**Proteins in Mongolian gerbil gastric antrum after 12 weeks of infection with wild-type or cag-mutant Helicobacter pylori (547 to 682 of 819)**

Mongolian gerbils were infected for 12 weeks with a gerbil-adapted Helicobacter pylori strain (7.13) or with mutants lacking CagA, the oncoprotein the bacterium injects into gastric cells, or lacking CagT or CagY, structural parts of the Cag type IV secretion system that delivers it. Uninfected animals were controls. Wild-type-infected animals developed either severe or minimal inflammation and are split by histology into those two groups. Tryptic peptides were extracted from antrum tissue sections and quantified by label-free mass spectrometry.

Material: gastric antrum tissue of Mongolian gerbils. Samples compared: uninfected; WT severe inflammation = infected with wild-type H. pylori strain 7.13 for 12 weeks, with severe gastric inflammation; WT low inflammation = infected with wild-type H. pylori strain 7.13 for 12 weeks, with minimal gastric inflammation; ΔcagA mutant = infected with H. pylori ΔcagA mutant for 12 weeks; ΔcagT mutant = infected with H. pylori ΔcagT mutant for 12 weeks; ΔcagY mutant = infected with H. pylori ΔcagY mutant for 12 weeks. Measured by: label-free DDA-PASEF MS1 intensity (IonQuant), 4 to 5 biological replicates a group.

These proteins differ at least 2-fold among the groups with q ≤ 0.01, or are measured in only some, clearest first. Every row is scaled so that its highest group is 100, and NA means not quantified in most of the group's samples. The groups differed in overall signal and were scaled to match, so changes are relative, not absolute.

XP_021498586.1 (delta-1 isoform X10): uninfected = 86, WT severe inflammation = 34, WT low inflammation = 62, ΔcagA mutant = 84, ΔcagT mutant = 79, ΔcagY mutant = 100; XP_021496914.1 (isoform X1): uninfected = 57, WT severe inflammation = 29, WT low inflammation = 59, ΔcagA mutant = 99, ΔcagT mutant = 71, ΔcagY mutant = 100; XP_021495141.1 (protein 4 isoform X1): uninfected = 58, WT severe inflammation = 100, WT low inflammation = 66, ΔcagA mutant = 44, ΔcagT mutant = 66, ΔcagY mutant = 26; XP_021508123.1 (ligase): uninfected = 100, WT severe inflammation = 36, WT low inflammation = 70, ΔcagA mutant = 60, ΔcagT mutant = 71, ΔcagY mutant = 64; XP_021483501.1 ([Meriones unguiculatus]): uninfected = 53, WT severe inflammation = 27, WT low inflammation = 62, ΔcagA mutant = 86, ΔcagT mutant = 50, ΔcagY mutant = 100; XP_021502913.1 (synthetase): uninfected = 24, WT severe inflammation = 100, WT low inflammation = 51, ΔcagA mutant = NA, ΔcagT mutant = 25, ΔcagY mutant = NA; XP_021497169.1 (leucine-rich nuclear phosphoprotein 32 family member B isoform X1): uninfected = 59, WT severe inflammation = 100, WT low inflammation = 65, ΔcagA mutant = 58, ΔcagT mutant = 68, ΔcagY mutant = 33; XP_021489884.1 (transporter 1): uninfected = 72, WT severe inflammation = 39, WT low inflammation = 82, ΔcagA mutant = 100, ΔcagT mutant = 83, ΔcagY mutant = 92; XP_021493200.1 (guanine nucleotide exchange factor 7 isoform X1): uninfected = 75, WT severe inflammation = 100, WT low inflammation = 57, ΔcagA mutant = 32, ΔcagT mutant = 42, ΔcagY mutant = NA; XP_021488536.1 (subunit gamma-1): uninfected = 48, WT severe inflammation = 28, WT low inflammation = 60, ΔcagA mutant = 82, ΔcagT mutant = 49, ΔcagY mutant = 100; XP_021509188.1 (carrier-associated membrane protein 2 isoform X1): uninfected = 58, WT severe inflammation = 100, WT low inflammation = 67, ΔcagA mutant = 34, ΔcagT mutant = 46, ΔcagY mutant = 31; XP_021505363.1 (6-phosphofructokinase): uninfected = 72, WT severe inflammation = 100, WT low inflammation = 73, ΔcagA mutant = 40, ΔcagT mutant = 70, ΔcagY mutant = 29; XP_021510454.1 (synaptotagmin-1): uninfected = 46, WT severe inflammation = 100, WT low inflammation = 73, ΔcagA mutant = 61, ΔcagT mutant = 55, ΔcagY mutant = 38; XP_021482035.1 (integral membrane protein 4 isoform X1): uninfected = 45, WT severe inflammation = 100, WT low inflammation = 42, ΔcagA mutant = 33, ΔcagT mutant = 41, ΔcagY mutant = 34; XP_021506330.1 (reductase (NADPH)): uninfected = 70, WT severe inflammation = 35, WT low inflammation = 56, ΔcagA mutant = 78, ΔcagT mutant = 83, ΔcagY mutant = 100; XP_021487155.1 (lyase): uninfected = 100, WT severe inflammation = 28, WT low inflammation = 46, ΔcagA mutant = 34, ΔcagT mutant = 50, ΔcagY mutant = 38; XP_021497431.1 (factor 40 homolog A-like): uninfected = NA, WT severe inflammation = 100, WT low inflammation = 27, ΔcagA mutant = NA, ΔcagT mutant = 29, ΔcagY mutant = NA; XP_021509357.1 (isoform X3): uninfected = 52, WT severe inflammation = 28, WT low inflammation = 65, ΔcagA mutant = 91, ΔcagT mutant = 58, ΔcagY mutant = 100; XP_021508209.1: uninfected = 44, WT severe inflammation = 100, WT low inflammation = 52, ΔcagA mutant = 57, ΔcagT mutant = 52, ΔcagY mutant = 57; XP_021516099.1 (protein 1 isoform X1): uninfected = 35, WT severe inflammation = 100, WT low inflammation = 27, ΔcagA mutant = 26, ΔcagT mutant = 32, ΔcagY mutant = 28; XP_021505197.1 (dehydrogenase [ubiquinone] 1 alpha subcomplex subunit 3): uninfected = 98, WT severe inflammation = 40, WT low inflammation = 85, ΔcagA mutant = 95, ΔcagT mutant = 95, ΔcagY mutant = 100; XP_021500503.1 (reductase): uninfected = 100, WT severe inflammation = 38, WT low inflammation = 65, ΔcagA mutant = 63, ΔcagT mutant = 82, ΔcagY mutant = 91.
XP_021505393.1 (protein homolog): uninfected = 72, WT severe inflammation = 37, WT low inflammation = 51, ΔcagA mutant = 77, ΔcagT mutant = 73, ΔcagY mutant = 100; XP_021515210.1 (cycle control protein 50A): uninfected = 28, WT severe inflammation = 100, WT low inflammation = 75, ΔcagA mutant = NA, ΔcagT mutant = 47, ΔcagY mutant = NA; XP_021483504.1 (elongation factor A protein 1-like): uninfected = 100, WT severe inflammation = 25, WT low inflammation = NA, ΔcagA mutant = NA, ΔcagT mutant = NA, ΔcagY mutant = NA; XP_021492818.1 (disulfide-isomerase A2): uninfected = 100, WT severe inflammation = NA, WT low inflammation = 51, ΔcagA mutant = 41, ΔcagT mutant = 42, ΔcagY mutant = 39; XP_021490278.1 (triad nucleotide-binding protein 1): uninfected = 59, WT severe inflammation = 33, WT low inflammation = 48, ΔcagA mutant = 82, ΔcagT mutant = 59, ΔcagY mutant = 100; XP_021508759.1 ([Meriones unguiculatus]): uninfected = 78, WT severe inflammation = 34, WT low inflammation = 79, ΔcagA mutant = 70, ΔcagT mutant = 100, ΔcagY mutant = 70; XP_021516795.1 ([Meriones unguiculatus]): uninfected = 92, WT severe inflammation = 34, WT low inflammation = 65, ΔcagA mutant = 84, ΔcagT mutant = 100, ΔcagY mutant = 87; XP_021514441.1 ([Meriones unguiculatus]): uninfected = 93, WT severe inflammation = 37, WT low inflammation = 68, ΔcagA mutant = 70, ΔcagT mutant = 100, ΔcagY mutant = 71; XP_021504089.1 (diphosphatase): uninfected = 42, WT severe inflammation = 100, WT low inflammation = 48, ΔcagA mutant = 56, ΔcagT mutant = 42, ΔcagY mutant = 37; XP_021505310.1 (domain-containing protein GIPC2): uninfected = 92, WT severe inflammation = 29, WT low inflammation = 39, ΔcagA mutant = 73, ΔcagT mutant = 100, ΔcagY mutant = 49; XP_021484886.1 ([Meriones unguiculatus]): uninfected = 32, WT severe inflammation = 100, WT low inflammation = 54, ΔcagA mutant = 43, ΔcagT mutant = 47, ΔcagY mutant = 27; XP_021505046.1 (ligase): uninfected = 56, WT severe inflammation = 100, WT low inflammation = 73, ΔcagA mutant = 66, ΔcagT mutant = 69, ΔcagY mutant = 37; XP_021516844.1 ([Meriones unguiculatus]): uninfected = 49, WT severe inflammation = 100, WT low inflammation = 61, ΔcagA mutant = 53, ΔcagT mutant = 55, ΔcagY mutant = 45; XP_021506263.1 (subunit alpha isoform X1): uninfected = 67, WT severe inflammation = 100, WT low inflammation = 69, ΔcagA mutant = 61, ΔcagT mutant = 69, ΔcagY mutant = 43; XP_021508929.1 (palmitoyltransferase 2): uninfected = NA, WT severe inflammation = 100, WT low inflammation = NA, ΔcagA mutant = NA, ΔcagT mutant = 27, ΔcagY mutant = NA; XP_021509022.1 (shock domain-containing protein E1 isoform X1): uninfected = 41, WT severe inflammation = 100, WT low inflammation = 48, ΔcagA mutant = 47, ΔcagT mutant = 39, ΔcagY mutant = 27; XP_021483048.1 ([Meriones unguiculatus]): uninfected = NA, WT severe inflammation = 100, WT low inflammation = 25, ΔcagA mutant = NA, ΔcagT mutant = NA, ΔcagY mutant = NA; XP_021505986.1 (SDR family member 4): uninfected = 71, WT severe inflammation = 32, WT low inflammation = 74, ΔcagA mutant = 58, ΔcagT mutant = 100, ΔcagY mutant = 81; XP_021500553.1: uninfected = 57, WT severe inflammation = 38, WT low inflammation = 46, ΔcagA mutant = 86, ΔcagT mutant = 52, ΔcagY mutant = 100; XP_021484172.1 (partial): uninfected = 100, WT severe inflammation = 32, WT low inflammation = 58, ΔcagA mutant = 62, ΔcagT mutant = 96, ΔcagY mutant = 60; XP_021494315.1 (and immunoglobulin domain-containing protein 2): uninfected = 100, WT severe inflammation = 37, WT low inflammation = 67, ΔcagA mutant = 74, ΔcagT mutant = 84, ΔcagY mutant = 83; XP_021490883.1 ([Meriones unguiculatus]): uninfected = 50, WT severe inflammation = 100, WT low inflammation = 53, ΔcagA mutant = 52, ΔcagT mutant = 52, ΔcagY mutant = 49.
XP_021499118.1 (disulfide-isomerase A6): uninfected = 59, WT severe inflammation = 100, WT low inflammation = 67, ΔcagA mutant = 56, ΔcagT mutant = 65, ΔcagY mutant = 48; XP_021511933.1 (subfamily A member 2 isoform X1): uninfected = 81, WT severe inflammation = 100, WT low inflammation = 62, ΔcagA mutant = 38, ΔcagT mutant = 78, ΔcagY mutant = 27; XP_021505272.1 (dehydrogenase [ubiquinone] 1 beta subcomplex subunit 8): uninfected = 76, WT severe inflammation = 36, WT low inflammation = 65, ΔcagA mutant = 92, ΔcagT mutant = 71, ΔcagY mutant = 100; XP_021519106.1 (phosphorylase): uninfected = 67, WT severe inflammation = 29, WT low inflammation = 91, ΔcagA mutant = 85, ΔcagT mutant = 75, ΔcagY mutant = 100; XP_021492686.1 (protein 4 isoform X1): uninfected = 55, WT severe inflammation = 100, WT low inflammation = 47, ΔcagA mutant = 42, ΔcagT mutant = 57, ΔcagY mutant = 27; XP_021490880.1 (peptidase complex subunit 1): uninfected = 44, WT severe inflammation = 100, WT low inflammation = 58, ΔcagA mutant = 44, ΔcagT mutant = 58, ΔcagY mutant = 34; XP_021516114.1 ([Meriones unguiculatus]): uninfected = 100, WT severe inflammation = 34, WT low inflammation = 47, ΔcagA mutant = 28, ΔcagT mutant = 57, ΔcagY mutant = 33; XP_021503506.1 (aminopeptidase 2 isoform X1): uninfected = 39, WT severe inflammation = 100, WT low inflammation = 69, ΔcagA mutant = 44, ΔcagT mutant = 33, ΔcagY mutant = 41; XP_021489798.1 (domain-containing protein 1): uninfected = 56, WT severe inflammation = 27, WT low inflammation = 78, ΔcagA mutant = 100, ΔcagT mutant = 57, ΔcagY mutant = 89; XP_021500504.1 (reductase): uninfected = 100, WT severe inflammation = 45, WT low inflammation = 75, ΔcagA mutant = 79, ΔcagT mutant = 83, ΔcagY mutant = 92; XP_021483902.1 (protein 6 isoform X1): uninfected = 56, WT severe inflammation = NA, WT low inflammation = 25, ΔcagA mutant = 55, ΔcagT mutant = 30, ΔcagY mutant = 100; XP_021515540.1 (fibulin-like extracellular matrix protein 1): uninfected = 51, WT severe inflammation = 100, WT low inflammation = 32, ΔcagA mutant = 72, ΔcagT mutant = 49, ΔcagY mutant = 82; XP_021487490.1 (specific acyl-CoA dehydrogenase): uninfected = 100, WT severe inflammation = 30, WT low inflammation = 61, ΔcagA mutant = 42, ΔcagT mutant = 81, ΔcagY mutant = 32; XP_021501042.1 (A dehydrogenase): uninfected = 100, WT severe inflammation = 34, WT low inflammation = 71, ΔcagA mutant = 75, ΔcagT mutant = 76, ΔcagY mutant = 90; XP_021489995.1 (QUALITY PROTEIN: angiotensin-converting enzyme-like): uninfected = 96, WT severe inflammation = 45, WT low inflammation = 74, ΔcagA mutant = 60, ΔcagT mutant = 100, ΔcagY mutant = 34; XP_021510550.1 (hydrolase): uninfected = 53, WT severe inflammation = 100, WT low inflammation = 68, ΔcagA mutant = 61, ΔcagT mutant = 63, ΔcagY mutant = 28; XP_021507467.1 (reductase 1): uninfected = 70, WT severe inflammation = 31, WT low inflammation = 73, ΔcagA mutant = 62, ΔcagT mutant = 100, ΔcagY mutant = 66; XP_021515777.1 (protein kinase catalytic subunit alpha-1): uninfected = 63, WT severe inflammation = 100, WT low inflammation = 58, ΔcagA mutant = 59, ΔcagT mutant = 51, ΔcagY mutant = 28; XP_021492664.1 (breakpoint cluster region-related protein isoform X1): uninfected = 34, WT severe inflammation = 100, WT low inflammation = 37, ΔcagA mutant = NA, ΔcagT mutant = 38, ΔcagY mutant = NA; XP_021507501.1 (alpha-glucosidase AB isoform X2): uninfected = 59, WT severe inflammation = 100, WT low inflammation = 60, ΔcagA mutant = 46, ΔcagT mutant = 51, ΔcagY mutant = 41; XP_021512891.1 (cis-trans isomerase FKBP3): uninfected = 100, WT severe inflammation = 43, WT low inflammation = 89, ΔcagA mutant = 80, ΔcagT mutant = 98, ΔcagY mutant = 45; XP_021506651.1 (4.1-like protein 1 isoform X5): uninfected = 100, WT severe inflammation = 34, WT low inflammation = 48, ΔcagA mutant = 32, ΔcagT mutant = 73, ΔcagY mutant = 54.
XP_021485130.1 (expressed in FDCP 6 homolog): uninfected = NA, WT severe inflammation = 100, WT low inflammation = 24, ΔcagA mutant = NA, ΔcagT mutant = NA, ΔcagY mutant = NA; XP_021517242.1 (carboxyl-terminal hydrolase 14): uninfected = 41, WT severe inflammation = 100, WT low inflammation = 53, ΔcagA mutant = 50, ΔcagT mutant = 58, ΔcagY mutant = 36; XP_021493576.1 (synthase subunit g): uninfected = 100, WT severe inflammation = 45, WT low inflammation = 74, ΔcagA mutant = 74, ΔcagT mutant = 82, ΔcagY mutant = 84; XP_021492635.1 (Willebrand factor): uninfected = 19, WT severe inflammation = 100, WT low inflammation = 25, ΔcagA mutant = NA, ΔcagT mutant = NA, ΔcagY mutant = NA; XP_021501886.1 (cycle exit and neuronal differentiation protein 1): uninfected = 74, WT severe inflammation = 30, WT low inflammation = 54, ΔcagA mutant = 78, ΔcagT mutant = 67, ΔcagY mutant = 100; XP_021487841.1 (dehydrogenase [ubiquinone] 1 beta subcomplex subunit 7): uninfected = 100, WT severe inflammation = 46, WT low inflammation = 73, ΔcagA mutant = 74, ΔcagT mutant = 85, ΔcagY mutant = 90; XP_021510224.1 (subunit alpha-2): uninfected = 78, WT severe inflammation = 34, WT low inflammation = 83, ΔcagA mutant = 100, ΔcagT mutant = 78, ΔcagY mutant = 95; XP_021510050.1 (protein 58 isoform X1): uninfected = 46, WT severe inflammation = 100, WT low inflammation = 63, ΔcagA mutant = 42, ΔcagT mutant = 44, ΔcagY mutant = 34; XP_021509387.1 (cholesterol ester hydrolase 1): uninfected = 30, WT severe inflammation = 100, WT low inflammation = 45, ΔcagA mutant = NA, ΔcagT mutant = 33, ΔcagY mutant = NA; XP_021518927.1 ([Meriones unguiculatus]): uninfected = 52, WT severe inflammation = 100, WT low inflammation = 50, ΔcagA mutant = 43, ΔcagT mutant = 45, ΔcagY mutant = 37; XP_021502351.1 (isoform X1): uninfected = 100, WT severe inflammation = 35, WT low inflammation = 72, ΔcagA mutant = 53, ΔcagT mutant = 64, ΔcagY mutant = 42; XP_021489950.1 (protease regulatory subunit 8): uninfected = 42, WT severe inflammation = 100, WT low inflammation = 70, ΔcagA mutant = 44, ΔcagT mutant = 46, ΔcagY mutant = 43; XP_021496502.1 (kinase C and casein kinase substrate in neurons protein 3 isoform X1): uninfected = 100, WT severe inflammation = 30, WT low inflammation = 49, ΔcagA mutant = 54, ΔcagT mutant = 56, ΔcagY mutant = 78; XP_021506483.1 (decarboxylase domain-containing protein 1 isoform X4): uninfected = 59, WT severe inflammation = 100, WT low inflammation = 63, ΔcagA mutant = 42, ΔcagT mutant = 49, ΔcagY mutant = 42; XP_021515145.1: uninfected = 51, WT severe inflammation = 100, WT low inflammation = 48, ΔcagA mutant = 35, ΔcagT mutant = 56, ΔcagY mutant = 30; XP_021500024.1 (topoisomerase 1): uninfected = 59, WT severe inflammation = 100, WT low inflammation = 56, ΔcagA mutant = 39, ΔcagT mutant = 52, ΔcagY mutant = 35; XP_021489216.1 (amphipathic helix protein Sin3a isoform X1): uninfected = 34, WT severe inflammation = 100, WT low inflammation = 36, ΔcagA mutant = NA, ΔcagT mutant = NA, ΔcagY mutant = NA; XP_021488145.1 (repetitive matrix protein 2 isoform X1): uninfected = 37, WT severe inflammation = 100, WT low inflammation = 41, ΔcagA mutant = 34, ΔcagT mutant = 36, ΔcagY mutant = 36; XP_021496610.1 (reductase 1): uninfected = 35, WT severe inflammation = 100, WT low inflammation = 42, ΔcagA mutant = 37, ΔcagT mutant = 42, ΔcagY mutant = NA; XP_021504795.1 (N-methyltransferase setd3 isoform X1): uninfected = 57, WT severe inflammation = 100, WT low inflammation = 72, ΔcagA mutant = 31, ΔcagT mutant = 64, ΔcagY mutant = NA; XP_021489306.1 (catalytic subunit): uninfected = 62, WT severe inflammation = 42, WT low inflammation = 71, ΔcagA mutant = 91, ΔcagT mutant = 69, ΔcagY mutant = 100; XP_021504683.1 (CASC4 isoform X1): uninfected = 24, WT severe inflammation = 100, WT low inflammation = 34, ΔcagA mutant = NA, ΔcagT mutant = NA, ΔcagY mutant = NA.
XP_021511507.1 (protein C6orf47 homolog): uninfected = 85, WT severe inflammation = 32, WT low inflammation = 67, ΔcagA mutant = 96, ΔcagT mutant = 78, ΔcagY mutant = 100; XP_021493721.1 (synthase 1): uninfected = 46, WT severe inflammation = 100, WT low inflammation = 52, ΔcagA mutant = 34, ΔcagT mutant = 48, ΔcagY mutant = 32; XP_021491984.1 (import receptor subunit TOM34 isoform X2): uninfected = 100, WT severe inflammation = 81, WT low inflammation = 69, ΔcagA mutant = 53, ΔcagT mutant = 68, ΔcagY mutant = 31; XP_021482789.1 (hydrolase Ces2e-like): uninfected = 59, WT severe inflammation = 33, WT low inflammation = 75, ΔcagA mutant = 76, ΔcagT mutant = 100, ΔcagY mutant = 70; XP_021486594.1 (myosin-Id): uninfected = 66, WT severe inflammation = 34, WT low inflammation = 71, ΔcagA mutant = 92, ΔcagT mutant = 68, ΔcagY mutant = 100; XP_021500535.1 (H1.2 isoform X1): uninfected = 65, WT severe inflammation = 34, WT low inflammation = 50, ΔcagA mutant = 81, ΔcagT mutant = 47, ΔcagY mutant = 100; XP_021516783.1 (lipid-transfer protein): uninfected = 87, WT severe inflammation = 97, WT low inflammation = 82, ΔcagA mutant = 61, ΔcagT mutant = 100, ΔcagY mutant = 39; XP_021499548.1 (isoform X1): uninfected = 98, WT severe inflammation = 100, WT low inflammation = 67, ΔcagA mutant = 34, ΔcagT mutant = 82, ΔcagY mutant = 44; XP_021487568.1: uninfected = 55, WT severe inflammation = 100, WT low inflammation = 65, ΔcagA mutant = 65, ΔcagT mutant = 55, ΔcagY mutant = 33; XP_021504614.1 (cell death protein 4): uninfected = 100, WT severe inflammation = 41, WT low inflammation = 86, ΔcagA mutant = 92, ΔcagT mutant = 96, ΔcagY mutant = 90; XP_021487879.1 ([Meriones unguiculatus]): uninfected = 42, WT severe inflammation = 100, WT low inflammation = 59, ΔcagA mutant = 55, ΔcagT mutant = 52, ΔcagY mutant = 57; XP_021486040.1 (reductase family 1 member C13): uninfected = 87, WT severe inflammation = 32, WT low inflammation = 69, ΔcagA mutant = 83, ΔcagT mutant = 100, ΔcagY mutant = 72; XP_021508306.1 (FMR1-interacting protein 1 isoform X1): uninfected = 84, WT severe inflammation = 100, WT low inflammation = 84, ΔcagA mutant = 68, ΔcagT mutant = 82, ΔcagY mutant = 36; XP_021519222.1 (protein 4 isoform X2): uninfected = 47, WT severe inflammation = 32, WT low inflammation = 44, ΔcagA mutant = 66, ΔcagT mutant = 43, ΔcagY mutant = 100; XP_021513946.1 (beta-1): uninfected = 94, WT severe inflammation = 49, WT low inflammation = 71, ΔcagA mutant = 79, ΔcagT mutant = 100, ΔcagY mutant = 82; XP_021518307.1 (NIT2-like): uninfected = 37, WT severe inflammation = 37, WT low inflammation = 60, ΔcagA mutant = 77, ΔcagT mutant = 57, ΔcagY mutant = 100; XP_021499614.1 ([Meriones unguiculatus]): uninfected = 56, WT severe inflammation = 38, WT low inflammation = 99, ΔcagA mutant = 80, ΔcagT mutant = 100, ΔcagY mutant = 74; XP_021509333.1 (protein 25 isoform X1): uninfected = 53, WT severe inflammation = 100, WT low inflammation = 43, ΔcagA mutant = 47, ΔcagT mutant = 44, ΔcagY mutant = 32; XP_021518875.1 (protein kinase type II subunit delta isoform X1): uninfected = 84, WT severe inflammation = 44, WT low inflammation = 82, ΔcagA mutant = 95, ΔcagT mutant = 100, ΔcagY mutant = 91; XP_021505945.1 (peptidase 3): uninfected = 49, WT severe inflammation = 100, WT low inflammation = 54, ΔcagA mutant = 51, ΔcagT mutant = 65, ΔcagY mutant = 35; XP_021514198.1 (LYRIC isoform X1): uninfected = 64, WT severe inflammation = 100, WT low inflammation = 54, ΔcagA mutant = 49, ΔcagT mutant = 51, ΔcagY mutant = 40; XP_021488049.1 (phosphodiesterase 3): uninfected = 100, WT severe inflammation = NA, WT low inflammation = 33, ΔcagA mutant = 76, ΔcagT mutant = 71, ΔcagY mutant = 62.
XP_021518853.1 (cis-trans isomerase F): uninfected = 100, WT severe inflammation = 37, WT low inflammation = 53, ΔcagA mutant = 47, ΔcagT mutant = 64, ΔcagY mutant = 45; XP_021512842.1 (mobility group nucleosome-binding domain-containing protein 3 isoform X1): uninfected = 63, WT severe inflammation = NA, WT low inflammation = 31, ΔcagA mutant = 76, ΔcagT mutant = 37, ΔcagY mutant = 100; XP_021485206.1 (class I histocompatibility antigen): uninfected = NA, WT severe inflammation = 100, WT low inflammation = 40, ΔcagA mutant = 33, ΔcagT mutant = NA, ΔcagY mutant = NA; XP_021503371.1 (oxidase homolog 1): uninfected = 27, WT severe inflammation = 100, WT low inflammation = 36, ΔcagA mutant = NA, ΔcagT mutant = 33, ΔcagY mutant = NA; XP_021493105.1 (acid synthase): uninfected = 81, WT severe inflammation = 99, WT low inflammation = 95, ΔcagA mutant = 61, ΔcagT mutant = 100, ΔcagY mutant = 38; XP_021513718.1 (lipoprotein receptor-related protein 1): uninfected = 76, WT severe inflammation = 100, WT low inflammation = 67, ΔcagA mutant = 46, ΔcagT mutant = 75, ΔcagY mutant = 33; XP_021504090.1 (recognition particle receptor subunit alpha): uninfected = 69, WT severe inflammation = 100, WT low inflammation = 91, ΔcagA mutant = 45, ΔcagT mutant = 58, ΔcagY mutant = 39; XP_021497948.1 (deacetylase MACROD1 isoform X3): uninfected = 65, WT severe inflammation = 35, WT low inflammation = 56, ΔcagA mutant = 74, ΔcagT mutant = 65, ΔcagY mutant = 100; XP_021501899.1 (transmembrane protein 3): uninfected = 53, WT severe inflammation = 100, WT low inflammation = 58, ΔcagA mutant = 42, ΔcagT mutant = 41, ΔcagY mutant = 34; XP_021483678.1 (nuclease domain-containing protein 1-like): uninfected = 59, WT severe inflammation = 100, WT low inflammation = 79, ΔcagA mutant = 54, ΔcagT mutant = 67, ΔcagY mutant = 44; XP_021501272.1 (ligase): uninfected = 100, WT severe inflammation = 40, WT low inflammation = 78, ΔcagA mutant = 59, ΔcagT mutant = 90, ΔcagY mutant = 70; XP_021514111.1 (isoform X1): uninfected = 48, WT severe inflammation = 37, WT low inflammation = 62, ΔcagA mutant = 80, ΔcagT mutant = 45, ΔcagY mutant = 100; XP_021519610.1 (isoform X1): uninfected = 42, WT severe inflammation = 100, WT low inflammation = 55, ΔcagA mutant = 42, ΔcagT mutant = 56, ΔcagY mutant = 41; XP_021504158.1 (suppressor protein 1): uninfected = 51, WT severe inflammation = 34, WT low inflammation = 71, ΔcagA mutant = 95, ΔcagT mutant = 55, ΔcagY mutant = 100; XP_021485672.1 (domain-containing protein 2): uninfected = 72, WT severe inflammation = 36, WT low inflammation = 60, ΔcagA mutant = 77, ΔcagT mutant = 61, ΔcagY mutant = 100; XP_021483881.1 (partial): uninfected = 56, WT severe inflammation = 100, WT low inflammation = 50, ΔcagA mutant = 35, ΔcagT mutant = 44, ΔcagY mutant = NA; XP_021500045.1 (protein SEC63 homolog isoform X1): uninfected = 43, WT severe inflammation = 100, WT low inflammation = 64, ΔcagA mutant = 35, ΔcagT mutant = 61, ΔcagY mutant = NA; XP_021497303.1 (repeat-containing protein 59): uninfected = 45, WT severe inflammation = 100, WT low inflammation = 58, ΔcagA mutant = 39, ΔcagT mutant = 58, ΔcagY mutant = 38; XP_021505405.1 (proteasome non-ATPase regulatory subunit 1): uninfected = 52, WT severe inflammation = 100, WT low inflammation = 67, ΔcagA mutant = 53, ΔcagT mutant = 61, ΔcagY mutant = 42; XP_021499900.1 (nexin-1): uninfected = 57, WT severe inflammation = 100, WT low inflammation = 57, ΔcagA mutant = 50, ΔcagT mutant = 50, ΔcagY mutant = 42; XP_021505602.1 (dehydrogenase [ubiquinone] 1 beta subcomplex subunit 5): uninfected = 100, WT severe inflammation = 41, WT low inflammation = 75, ΔcagA mutant = 43, ΔcagT mutant = 77, ΔcagY mutant = 67; XP_021495738.1 (polymerase II subunit A C-terminal domain phosphatase isoform X1): uninfected = NA, WT severe inflammation = 100, WT low inflammation = 42, ΔcagA mutant = NA, ΔcagT mutant = NA, ΔcagY mutant = NA.
XP_021503461.1 (membrane protein 1 isoform X1): uninfected = 72, WT severe inflammation = 87, WT low inflammation = 100, ΔcagA mutant = 62, ΔcagT mutant = 84, ΔcagY mutant = 47; XP_021501164.1 (synthase subunit alpha): uninfected = 100, WT severe inflammation = 47, WT low inflammation = 75, ΔcagA mutant = 67, ΔcagT mutant = 71, ΔcagY mutant = 84; XP_021491177.1 (cytosolic type isoform X2): uninfected = 91, WT severe inflammation = 100, WT low inflammation = 71, ΔcagA mutant = 67, ΔcagT mutant = 90, ΔcagY mutant = 35; XP_021493656.1 (ubiquitin-protein ligase NEDD4 isoform X1): uninfected = 58, WT severe inflammation = 40, WT low inflammation = 66, ΔcagA mutant = 79, ΔcagT mutant = 59, ΔcagY mutant = 100.